Liver metabolites in male C57BL/6 mice under night-time versus daytime restricted feeding, sampled from late light phase through the dark phase

Male C57BL/6 mice were fed either only at night (ZT12-24, the normal active phase of nocturnal mice) or only during the day (ZT0-12) for three weeks, and livers were collected at ZT11, ZT15, ZT19 and ZT23. ZT0 is lights on and ZT12 is lights off. The study asks whether feeding time shifts metabolites of the hexosamine biosynthetic pathway, which makes UDP-GlcNAc, the sugar donor for protein O-GlcNAcylation. At ZT11, night-fed mice have been fasting for half a day, while day-fed mice are at the end of their feeding window.

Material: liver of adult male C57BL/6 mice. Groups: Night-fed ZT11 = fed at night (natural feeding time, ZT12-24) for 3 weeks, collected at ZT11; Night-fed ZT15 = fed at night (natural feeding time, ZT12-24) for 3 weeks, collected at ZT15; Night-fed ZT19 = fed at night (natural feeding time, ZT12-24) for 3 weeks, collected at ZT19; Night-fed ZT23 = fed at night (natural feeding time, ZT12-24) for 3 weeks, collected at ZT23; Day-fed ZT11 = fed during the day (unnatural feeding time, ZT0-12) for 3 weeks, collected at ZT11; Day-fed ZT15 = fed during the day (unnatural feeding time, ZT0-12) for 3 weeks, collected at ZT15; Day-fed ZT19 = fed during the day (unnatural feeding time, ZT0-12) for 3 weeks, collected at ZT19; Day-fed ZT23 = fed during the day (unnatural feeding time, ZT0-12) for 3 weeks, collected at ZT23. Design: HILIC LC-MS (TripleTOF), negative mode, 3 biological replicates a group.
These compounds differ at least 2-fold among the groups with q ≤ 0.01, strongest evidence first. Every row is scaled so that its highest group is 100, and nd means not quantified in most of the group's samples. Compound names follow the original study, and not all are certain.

molecule	Night-fed ZT11	Night-fed ZT15	Night-fed ZT19	Night-fed ZT23	Day-fed ZT11	Day-fed ZT15	Day-fed ZT19	Day-fed ZT23
Erythronolactone	4	6	8	4	100	44	44	63
UDP-galactose	90	26	8	22	23	68	89	100
Phenylpyruvic acid	3	26	100	74	42	99	43	13
2'-Deoxyuridine	34	11	27	44	84	100	84	52
Glutaric acid	23	13	21	12	100	81	9	10
Docosahexaenoic acid	100	28	33	25	10	14	18	11
IMP	100	44	31	38	24	35	41	57
Adenylosuccinic acid	55	100	75	76	33	25	22	25
Propionic acid	37	56	74	64	100	57	91	55
Pyruvic acid	100	84	76	76	41	43	48	51
Adenosine	53	64	85	45	86	68	90	100

Pyruvic acid and adenylosuccinic acid stay higher in night-fed livers at every sampled time than in day-fed livers. Glutaric acid and erythronolactone are highest in day-fed livers at ZT11, just before their food is withdrawn. The UDP-galactose signal may include co-eluting UDP-hexose isomers such as UDP-glucose.